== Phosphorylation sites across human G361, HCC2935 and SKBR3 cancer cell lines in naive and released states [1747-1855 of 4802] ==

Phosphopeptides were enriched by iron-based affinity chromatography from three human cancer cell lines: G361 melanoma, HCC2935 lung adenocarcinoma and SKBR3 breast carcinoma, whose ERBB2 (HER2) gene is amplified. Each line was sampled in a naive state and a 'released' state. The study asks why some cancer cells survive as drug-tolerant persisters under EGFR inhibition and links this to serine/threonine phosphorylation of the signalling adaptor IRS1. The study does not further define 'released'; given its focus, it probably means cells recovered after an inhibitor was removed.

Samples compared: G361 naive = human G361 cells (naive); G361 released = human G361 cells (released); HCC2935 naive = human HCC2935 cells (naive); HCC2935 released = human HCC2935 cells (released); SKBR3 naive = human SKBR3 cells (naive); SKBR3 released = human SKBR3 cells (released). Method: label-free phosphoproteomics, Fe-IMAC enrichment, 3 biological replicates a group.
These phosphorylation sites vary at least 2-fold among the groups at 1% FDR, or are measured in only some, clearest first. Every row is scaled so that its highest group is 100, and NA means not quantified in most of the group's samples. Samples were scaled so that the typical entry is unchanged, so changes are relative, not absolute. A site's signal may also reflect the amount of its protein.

  SENP2 S344 Sentrin-specific protease 2 [Q9HC62]  G361 naive = 26, G361 released = NA, HCC2935 naive = 15, HCC2935 released = NA, SKBR3 naive = 64, SKBR3 released = 100
  DHX9 S321 ATP-dependent RNA helicase A [Q08211]  G361 naive = 21, G361 released = 18, HCC2935 naive = 62, HCC2935 released = 100, SKBR3 naive = NA, SKBR3 released = 24
  AHNAK S332 Neuroblast differentiation-associated protein AHNAK [Q09666]  G361 naive = 12, G361 released = NA, HCC2935 naive = NA, HCC2935 released = 41, SKBR3 naive = NA, SKBR3 released = 100
  MYH9 S1943 Myosin-9 [P35579]  G361 naive = 9, G361 released = 8, HCC2935 naive = 100, HCC2935 released = 95, SKBR3 naive = 18, SKBR3 released = 13
  VCL S346 Vinculin [P18206]  G361 naive = 22, G361 released = 25, HCC2935 naive = NA, HCC2935 released = NA, SKBR3 naive = 76, SKBR3 released = 100
  RRBP1 S135 Ribosome-binding protein 1 [Q9P2E9]  G361 naive = 19, G361 released = 28, HCC2935 naive = 26, HCC2935 released = 32, SKBR3 naive = 100, SKBR3 released = 94
  LMNA S463 Prelamin-A/C [P02545]  G361 naive = 100, G361 released = 90, HCC2935 naive = 58, HCC2935 released = 54, SKBR3 naive = 29, SKBR3 released = 27
  MAP4K3 S398 Mitogen-activated protein kinase kinase kinase kinase 3 [Q8IVH8]  G361 naive = 26, G361 released = 25, HCC2935 naive = 100, HCC2935 released = 95, SKBR3 naive = 78, SKBR3 released = 83
  UBR5 S2011 E3 ubiquitin-protein ligase UBR5 [O95071]  G361 naive = 100, G361 released = 78, HCC2935 naive = 35, HCC2935 released = NA, SKBR3 naive = 27, SKBR3 released = 21
  ACAP2 S521 Arf-GAP with coiled-coil, ANK repeat and PH domain-containing protein 2 [Q15057]  G361 naive = 100, G361 released = 90, HCC2935 naive = 39, HCC2935 released = 37, SKBR3 naive = 26, SKBR3 released = 37
  TOP2B S1550 DNA topoisomerase 2-beta [Q02880]  G361 naive = 78, G361 released = 88, HCC2935 naive = 45, HCC2935 released = 21, SKBR3 naive = 100, SKBR3 released = 77
  CDK18 S132 Cyclin-dependent kinase 18 [Q07002]  G361 naive = 70, G361 released = 55, HCC2935 naive = 18, HCC2935 released = 28, SKBR3 naive = 100, SKBR3 released = 99
  SIRT6 T294 NAD-dependent protein deacylase sirtuin-6 [Q8N6T7]  G361 naive = 100, G361 released = 77, HCC2935 naive = 33, HCC2935 released = 35, SKBR3 naive = 26, SKBR3 released = 38
  AJUBA S263 LIM domain-containing protein ajuba [Q96IF1]  G361 naive = 16, G361 released = NA, HCC2935 naive = 87, HCC2935 released = 94, SKBR3 naive = 52, SKBR3 released = 100
  NMT1 S47 Glycylpeptide N-tetradecanoyltransferase 1 [P30419]  G361 naive = 80, G361 released = 100, HCC2935 naive = 71, HCC2935 released = 72, SKBR3 naive = NA, SKBR3 released = 30
  MIA2/CTAGE1 S1243 Melanoma inhibitory activity protein 2 [Q96PC5]  G361 naive = 24, G361 released = 18, HCC2935 naive = 69, HCC2935 released = 100, SKBR3 naive = 55, SKBR3 released = 48
  ARHGEF5 S1011 Rho guanine nucleotide exchange factor 5 [Q12774]  G361 naive = NA, G361 released = NA, HCC2935 naive = 25, HCC2935 released = 22, SKBR3 naive = 100, SKBR3 released = 98
  TOP2A S4 DNA topoisomerase 2-alpha [P11388]  G361 naive = NA, G361 released = 20, HCC2935 naive = 41, HCC2935 released = 40, SKBR3 naive = 100, SKBR3 released = 82
  PPP2R5A S42 Serine/threonine-protein phosphatase 2A 56 kDa regulatory subunit alpha isoform [Q15172]  G361 naive = 15, G361 released = 25, HCC2935 naive = 26, HCC2935 released = 39, SKBR3 naive = 100, SKBR3 released = 89
  IRF2BP2 S240 Interferon regulatory factor 2-binding protein 2 [Q7Z5L9]  G361 naive = 19, G361 released = 18, HCC2935 naive = 100, HCC2935 released = NA, SKBR3 naive = 35, SKBR3 released = NA
  TMCC1 S382 Transmembrane and coiled-coil domains protein 1 [O94876]  G361 naive = 54, G361 released = 38, HCC2935 naive = 93, HCC2935 released = 100, SKBR3 naive = 24, SKBR3 released = 22
  RELCH S180 RAB11-binding protein RELCH [Q9P260]  G361 naive = 100, G361 released = 87, HCC2935 naive = 44, HCC2935 released = 22, SKBR3 naive = 44, SKBR3 released = 41
  RBM15 S765 RNA-binding protein 15 [Q96T37]  G361 naive = 90, G361 released = 100, HCC2935 naive = 30, HCC2935 released = 15, SKBR3 naive = 76, SKBR3 released = 98
  TJP1 S1579 Tight junction protein 1 [Q07157]  G361 naive = NA, G361 released = 8, HCC2935 naive = 99, HCC2935 released = 58, SKBR3 naive = 73, SKBR3 released = 100
  TJP2 T445 Tight junction protein 2 [Q9UDY2]  G361 naive = NA, G361 released = NA, HCC2935 naive = 100, HCC2935 released = 55, SKBR3 naive = 20, SKBR3 released = 4
  PACSIN3 S276 Protein kinase C and casein kinase substrate in neurons protein 3 [Q9UKS6]  G361 naive = 68, G361 released = 63, HCC2935 naive = 100, HCC2935 released = NA, SKBR3 naive = 15, SKBR3 released = NA
  ABI2 S183 Abl interactor 2 [Q9NYB9]  G361 naive = 100, G361 released = 96, HCC2935 naive = 24, HCC2935 released = 43, SKBR3 naive = 37, SKBR3 released = 40
  ANXA4 S12 Annexin A4 [P09525]  G361 naive = NA, G361 released = NA, HCC2935 naive = 44, HCC2935 released = 100, SKBR3 naive = 18, SKBR3 released = 27
  ZNF326 S270 DBIRD complex subunit ZNF326 [Q5BKZ1]  G361 naive = 100, G361 released = 78, HCC2935 naive = 30, HCC2935 released = 21, SKBR3 naive = 90, SKBR3 released = 98
  OGA S511 Protein O-GlcNAcase [O60502]  G361 naive = 100, G361 released = NA, HCC2935 naive = 25, HCC2935 released = 15, SKBR3 naive = 18, SKBR3 released = 20
  RAB6A S184 Ras-related protein Rab-6A [P20340]  G361 naive = 28, G361 released = 18, HCC2935 naive = 23, HCC2935 released = 33, SKBR3 naive = 100, SKBR3 released = 96
  Q6ZSR9 S93 Uncharacterized protein FLJ45252  G361 naive = 37, G361 released = 34, HCC2935 naive = 100, HCC2935 released = 75, SKBR3 naive = 33, SKBR3 released = 29
  LIMA1 S490 LIM domain and actin-binding protein 1 [Q9UHB6]  G361 naive = 35, G361 released = 32, HCC2935 naive = 63, HCC2935 released = 84, SKBR3 naive = 100, SKBR3 released = 96
  MAP7 S209 Ensconsin [Q14244]  G361 naive = 26, G361 released = 24, HCC2935 naive = 94, HCC2935 released = 24, SKBR3 naive = 50, SKBR3 released = 100
  SPIRE1 S678 Protein spire homolog 1 [Q08AE8]  G361 naive = 99, G361 released = 51, HCC2935 naive = 17, HCC2935 released = NA, SKBR3 naive = 69, SKBR3 released = 100
  PPP1R18 S224 Phostensin [Q6NYC8]  G361 naive = NA, G361 released = NA, HCC2935 naive = 91, HCC2935 released = 100, SKBR3 naive = 20, SKBR3 released = 31
  PI4KA S257 Phosphatidylinositol 4-kinase alpha [P42356]  G361 naive = NA, G361 released = 14, HCC2935 naive = 100, HCC2935 released = 52, SKBR3 naive = 59, SKBR3 released = 42
  TNKS1BP1 S592 182 kDa tankyrase-1-binding protein [Q9C0C2]  G361 naive = NA, G361 released = 21, HCC2935 naive = 90, HCC2935 released = 100, SKBR3 naive = 89, SKBR3 released = NA
  SCRIB T475 Protein scribble homolog [Q14160]  G361 naive = 82, G361 released = 62, HCC2935 naive = 22, HCC2935 released = 21, SKBR3 naive = 68, SKBR3 released = 100
  CDC42EP4 S118 Cdc42 effector protein 4 [Q9H3Q1]  G361 naive = 43, G361 released = 36, HCC2935 naive = 30, HCC2935 released = 38, SKBR3 naive = 100, SKBR3 released = 76
  TRPS1 S978 Zinc finger transcription factor Trps1 [Q9UHF7]  G361 naive = 22, G361 released = NA, HCC2935 naive = NA, HCC2935 released = NA, SKBR3 naive = 81, SKBR3 released = 100
  VAPB S158 Vesicle-associated membrane protein-associated protein B/C [O95292]  G361 naive = 41, G361 released = 45, HCC2935 naive = 17, HCC2935 released = 23, SKBR3 naive = 44, SKBR3 released = 100
  BCR S354 Breakpoint cluster region protein [P11274]  G361 naive = 32, G361 released = 27, HCC2935 naive = 82, HCC2935 released = 100, SKBR3 naive = 38, SKBR3 released = 28
  GRAMD1A S267 Protein Aster-A [Q96CP6]  G361 naive = 37, G361 released = 45, HCC2935 naive = 63, HCC2935 released = 100, SKBR3 naive = 15, SKBR3 released = NA
  CLASP1 S600 CLIP-associating protein 1 [Q7Z460]  G361 naive = 100, G361 released = 98, HCC2935 naive = 39, HCC2935 released = 46, SKBR3 naive = 28, SKBR3 released = 33
  TK1 S13 Thymidine kinase, cytosolic [P04183]  G361 naive = 10, G361 released = 14, HCC2935 naive = NA, HCC2935 released = 13, SKBR3 naive = 73, SKBR3 released = 100
  TLE3 T328 Transducin-like enhancer protein 3 [Q04726]  G361 naive = NA, G361 released = NA, HCC2935 naive = 100, HCC2935 released = 69, SKBR3 naive = 20, SKBR3 released = 27
  SCML2 S511 Sex comb on midleg-like protein 2 [Q9UQR0]  G361 naive = 27, G361 released = 21, HCC2935 naive = 11, HCC2935 released = 19, SKBR3 naive = 95, SKBR3 released = 100
  ARHGEF26 S422 Rho guanine nucleotide exchange factor 26 [Q96DR7]  G361 naive = NA, G361 released = 9, HCC2935 naive = NA, HCC2935 released = NA, SKBR3 naive = 92, SKBR3 released = 100
  TNKS1BP1 S1621 182 kDa tankyrase-1-binding protein [Q9C0C2]  G361 naive = 26, G361 released = 23, HCC2935 naive = 95, HCC2935 released = 100, SKBR3 naive = 100, SKBR3 released = 82
  AUTS2 S956 Autism susceptibility gene 2 protein [Q8WXX7]  G361 naive = NA, G361 released = 17, HCC2935 naive = 100, HCC2935 released = NA, SKBR3 naive = 14, SKBR3 released = NA
  KHNYN S353 Protein KHNYN [O15037]  G361 naive = NA, G361 released = 61, HCC2935 naive = 100, HCC2935 released = 88, SKBR3 naive = 15, SKBR3 released = NA
  NSMCE4A S30 and/or S32 Non-structural maintenance of chromosomes element 4 homolog A [Q9NXX6]  G361 naive = 91, G361 released = 100, HCC2935 naive = 77, HCC2935 released = 61, SKBR3 naive = NA, SKBR3 released = 31
  PDS5B S1166 Sister chromatid cohesion protein PDS5 homolog B [Q9NTI5]  G361 naive = 85, G361 released = 100, HCC2935 naive = 26, HCC2935 released = 23, SKBR3 naive = 59, SKBR3 released = 65
  SNAP23 S5 Synaptosomal-associated protein 23 [O00161]  G361 naive = 63, G361 released = 71, HCC2935 naive = 69, HCC2935 released = 100, SKBR3 naive = 33, SKBR3 released = 29
  ZNF622 S174 Cytoplasmic 60S subunit biogenesis factor ZNF622 [Q969S3]  G361 naive = 56, G361 released = 100, HCC2935 naive = NA, HCC2935 released = NA, SKBR3 naive = 19, SKBR3 released = 20
  SPTBN1 S2138 Spectrin beta chain, non-erythrocytic 1 [Q01082]  G361 naive = 63, G361 released = 35, HCC2935 naive = 100, HCC2935 released = 78, SKBR3 naive = NA, SKBR3 released = 15
  PCDH1 S973 Protocadherin-1 [Q08174]  G361 naive = NA, G361 released = NA, HCC2935 naive = 30, HCC2935 released = 100, SKBR3 naive = 16, SKBR3 released = 10
  CIT S440 Citron Rho-interacting kinase [O14578]  G361 naive = 41, G361 released = 35, HCC2935 naive = 100, HCC2935 released = 88, SKBR3 naive = 27, SKBR3 released = 23
  HSPB1 S199 Heat shock protein beta-1 [P04792]  G361 naive = 30, G361 released = 35, HCC2935 naive = 57, HCC2935 released = 53, SKBR3 naive = 100, SKBR3 released = 93
  MKI67 S2002 Proliferation marker protein Ki-67 [P46013]  G361 naive = 29, G361 released = 26, HCC2935 naive = 100, HCC2935 released = 62, SKBR3 naive = 98, SKBR3 released = 98
  CAMK2G S419 Calcium/calmodulin-dependent protein kinase type II subunit gamma [Q13555]  G361 naive = NA, G361 released = NA, HCC2935 naive = 16, HCC2935 released = 17, SKBR3 naive = 85, SKBR3 released = 100
  TMBIM1 S83 Protein lifeguard 3 [Q969X1]  G361 naive = 24, G361 released = 31, HCC2935 naive = 100, HCC2935 released = 90, SKBR3 naive = 96, SKBR3 released = NA
  ABL1 S569 Tyrosine-protein kinase ABL1 [P00519]  G361 naive = 100, G361 released = 87, HCC2935 naive = 48, HCC2935 released = 43, SKBR3 naive = 28, SKBR3 released = 26
  CABLES1 S313 CDK5 and ABL1 enzyme substrate 1 [Q8TDN4]  G361 naive = 83, G361 released = 100, HCC2935 naive = 23, HCC2935 released = 29, SKBR3 naive = 16, SKBR3 released = 24
  IRS1 S1101 Insulin receptor substrate 1 [P35568]  G361 naive = 44, G361 released = 33, HCC2935 naive = 100, HCC2935 released = 74, SKBR3 naive = NA, SKBR3 released = 20
  HIVEP1 S65 Zinc finger protein 40 [P15822]  G361 naive = 34, G361 released = 33, HCC2935 naive = 96, HCC2935 released = 68, SKBR3 naive = 87, SKBR3 released = 100
  MAP1B T948 Microtubule-associated protein 1B [P46821]  G361 naive = 27, G361 released = 17, HCC2935 naive = 76, HCC2935 released = 100, SKBR3 naive = NA, SKBR3 released = NA
  TNKS1BP1 S1620 182 kDa tankyrase-1-binding protein [Q9C0C2]  G361 naive = 28, G361 released = 25, HCC2935 naive = 91, HCC2935 released = 97, SKBR3 naive = 100, SKBR3 released = 85
  RBM27 S566 RNA-binding protein 27 [Q9P2N5]  G361 naive = 24, G361 released = 17, HCC2935 naive = 44, HCC2935 released = 100, SKBR3 naive = 86, SKBR3 released = NA
  TNKS1BP1 S1666 182 kDa tankyrase-1-binding protein [Q9C0C2]  G361 naive = 22, G361 released = 25, HCC2935 naive = 53, HCC2935 released = 32, SKBR3 naive = 100, SKBR3 released = 100
  SLC12A4 S967 Solute carrier family 12 member 4 [Q9UP95]  G361 naive = 22, G361 released = 26, HCC2935 naive = 60, HCC2935 released = 100, SKBR3 naive = NA, SKBR3 released = NA
  NFIB S312 Nuclear factor 1 B-type [O00712]  G361 naive = NA, G361 released = 21, HCC2935 naive = 94, HCC2935 released = 66, SKBR3 naive = 100, SKBR3 released = 99
  STK10 T185 Serine/threonine-protein kinase 10 [O94804]  G361 naive = 99, G361 released = 100, HCC2935 naive = 26, HCC2935 released = 35, SKBR3 naive = 63, SKBR3 released = 77
  UBAC1 S98 Ubiquitin-associated domain-containing protein 1 [Q9BSL1]  G361 naive = 98, G361 released = 100, HCC2935 naive = 48, HCC2935 released = 50, SKBR3 naive = 30, SKBR3 released = 40
  PDLIM5 S362 PDZ and LIM domain protein 5 [Q96HC4]  G361 naive = 14, G361 released = NA, HCC2935 naive = 100, HCC2935 released = NA, SKBR3 naive = NA, SKBR3 released = NA
  ARHGAP5 S1124 Rho GTPase-activating protein 5 [Q13017]  G361 naive = NA, G361 released = 21, HCC2935 naive = 100, HCC2935 released = NA, SKBR3 naive = 84, SKBR3 released = 85
  SPAST S245 Spastin [Q9UBP0]  G361 naive = 60, G361 released = 51, HCC2935 naive = 58, HCC2935 released = 100, SKBR3 naive = 19, SKBR3 released = 20
  DENND4C S1325 DENN domain-containing protein 4C [Q5VZ89]  G361 naive = 29, G361 released = 29, HCC2935 naive = 37, HCC2935 released = NA, SKBR3 naive = 98, SKBR3 released = 100
  RANBP2 S1509 E3 SUMO-protein ligase RanBP2 [P49792]  G361 naive = 19, G361 released = NA, HCC2935 naive = NA, HCC2935 released = NA, SKBR3 naive = 39, SKBR3 released = 100
  EIF4B S597 Eukaryotic translation initiation factor 4B [P23588]  G361 naive = 14, G361 released = NA, HCC2935 naive = 24, HCC2935 released = 22, SKBR3 naive = 83, SKBR3 released = 100
  PRPF4 S483 U4/U6 small nuclear ribonucleoprotein Prp4 [O43172]  G361 naive = 100, G361 released = 84, HCC2935 naive = 17, HCC2935 released = NA, SKBR3 naive = NA, SKBR3 released = NA
  ALG3 S13 Dol-P-Man:Man(5)GlcNAc(2)-PP-Dol alpha-1,3-mannosyltransferase [Q92685]  G361 naive = 73, G361 released = 75, HCC2935 naive = 10, HCC2935 released = 17, SKBR3 naive = 53, SKBR3 released = 100
  HTATSF1 S579 17S U2 SnRNP complex component HTATSF1 [O43719]  G361 naive = 30, G361 released = 27, HCC2935 naive = 100, HCC2935 released = 91, SKBR3 naive = 54, SKBR3 released = 56
  NISCH S1284 Nischarin [Q9Y2I1]  G361 naive = NA, G361 released = 100, HCC2935 naive = NA, HCC2935 released = 57, SKBR3 naive = 14, SKBR3 released = NA
  TNKS1BP1 S920 182 kDa tankyrase-1-binding protein [Q9C0C2]  G361 naive = NA, G361 released = 10, HCC2935 naive = 44, HCC2935 released = 47, SKBR3 naive = 80, SKBR3 released = 100
  PLK1 T210 Serine/threonine-protein kinase PLK1 [P53350]  G361 naive = 15, G361 released = 16, HCC2935 naive = NA, HCC2935 released = 46, SKBR3 naive = 70, SKBR3 released = 100
  PLCB3 S537 1-phosphatidylinositol 4,5-bisphosphate phosphodiesterase beta-3 [Q01970]  G361 naive = 63, G361 released = 99, HCC2935 naive = 40, HCC2935 released = 24, SKBR3 naive = 70, SKBR3 released = 100
  RAB32 S71 Ras-related protein Rab-32 [Q13637]  G361 naive = 100, G361 released = 100, HCC2935 naive = 27, HCC2935 released = 25, SKBR3 naive = NA, SKBR3 released = NA
  SSBP3 S347 Single-stranded DNA-binding protein 3 [Q9BWW4]  G361 naive = 96, G361 released = 100, HCC2935 naive = 25, HCC2935 released = 34, SKBR3 naive = NA, SKBR3 released = NA
  MICALL1 S295 MICAL-like protein 1 [Q8N3F8]  G361 naive = NA, G361 released = 100, HCC2935 naive = NA, HCC2935 released = 53, SKBR3 naive = 27, SKBR3 released = 20
  KRT7 S14 Keratin, type II cytoskeletal 7 [P08729]  G361 naive = NA, G361 released = NA, HCC2935 naive = 75, HCC2935 released = 100, SKBR3 naive = 25, SKBR3 released = 21
  CCDC86 S91 Coiled-coil domain-containing protein 86 [Q9H6F5]  G361 naive = 95, G361 released = 83, HCC2935 naive = 39, HCC2935 released = 35, SKBR3 naive = 86, SKBR3 released = 100
  LARP7 S299 La-related protein 7 [Q4G0J3]  G361 naive = 32, G361 released = 36, HCC2935 naive = NA, HCC2935 released = 27, SKBR3 naive = 100, SKBR3 released = 40
  EGFR Y1197 Epidermal growth factor receptor [P00533]  G361 naive = NA, G361 released = NA, HCC2935 naive = 22, HCC2935 released = 34, SKBR3 naive = 100, SKBR3 released = 40
  CDCA3 S87 Cell division cycle-associated protein 3 [Q99618]  G361 naive = 36, G361 released = 30, HCC2935 naive = 100, HCC2935 released = 93, SKBR3 naive = 40, SKBR3 released = 64
  KIF11 T926 Kinesin-like protein KIF11 [P52732]  G361 naive = NA, G361 released = 15, HCC2935 naive = 100, HCC2935 released = NA, SKBR3 naive = NA, SKBR3 released = 27
  SPECC1 S847 Cytospin-B [Q5M775]  G361 naive = NA, G361 released = 22, HCC2935 naive = 84, HCC2935 released = 100, SKBR3 naive = 69, SKBR3 released = 42
  VPS13C S3641 Intermembrane lipid transfer protein VPS13C [Q709C8]  G361 naive = NA, G361 released = NA, HCC2935 naive = 100, HCC2935 released = 67, SKBR3 naive = 20, SKBR3 released = 29
  PITPNM3 S321 Membrane-associated phosphatidylinositol transfer protein 3 [Q9BZ71]  G361 naive = NA, G361 released = NA, HCC2935 naive = 100, HCC2935 released = 64, SKBR3 naive = 20, SKBR3 released = 28
  AFF4 S1055 AF4/FMR2 family member 4 [Q9UHB7]  G361 naive = 92, G361 released = 100, HCC2935 naive = 77, HCC2935 released = 70, SKBR3 naive = 31, SKBR3 released = 28
  MKI67 T1963 Proliferation marker protein Ki-67 [P46013]  G361 naive = 22, G361 released = 20, HCC2935 naive = 63, HCC2935 released = NA, SKBR3 naive = 100, SKBR3 released = 74
  IARS1 S1047 Isoleucine--tRNA ligase, cytoplasmic [P41252]  G361 naive = 35, G361 released = 33, HCC2935 naive = 95, HCC2935 released = 100, SKBR3 naive = 71, SKBR3 released = 77
  VCL S290 Vinculin [P18206]  G361 naive = 9, G361 released = NA, HCC2935 naive = 100, HCC2935 released = 60, SKBR3 naive = 47, SKBR3 released = 52
  KANSL1 S1045 KAT8 regulatory NSL complex subunit 1 [Q7Z3B3]  G361 naive = 100, G361 released = 100, HCC2935 naive = 68, HCC2935 released = 59, SKBR3 naive = 22, SKBR3 released = NA
  TRIP10 S351 Cdc42-interacting protein 4 [Q15642]  G361 naive = NA, G361 released = NA, HCC2935 naive = 100, HCC2935 released = NA, SKBR3 naive = 21, SKBR3 released = 17
  NOLC1 S508 Nucleolar and coiled-body phosphoprotein 1 [Q14978]  G361 naive = 16, G361 released = 19, HCC2935 naive = 30, HCC2935 released = 20, SKBR3 naive = 100, SKBR3 released = 67
  GTSE1 T465 G2 and S phase-expressed protein 1 [Q9NYZ3]  G361 naive = 19, G361 released = 21, HCC2935 naive = 93, HCC2935 released = 75, SKBR3 naive = 100, SKBR3 released = NA
  AKAP11 T1100 A-kinase anchor protein 11 [Q9UKA4]  G361 naive = 100, G361 released = 99, HCC2935 naive = 42, HCC2935 released = 44, SKBR3 naive = 29, SKBR3 released = 29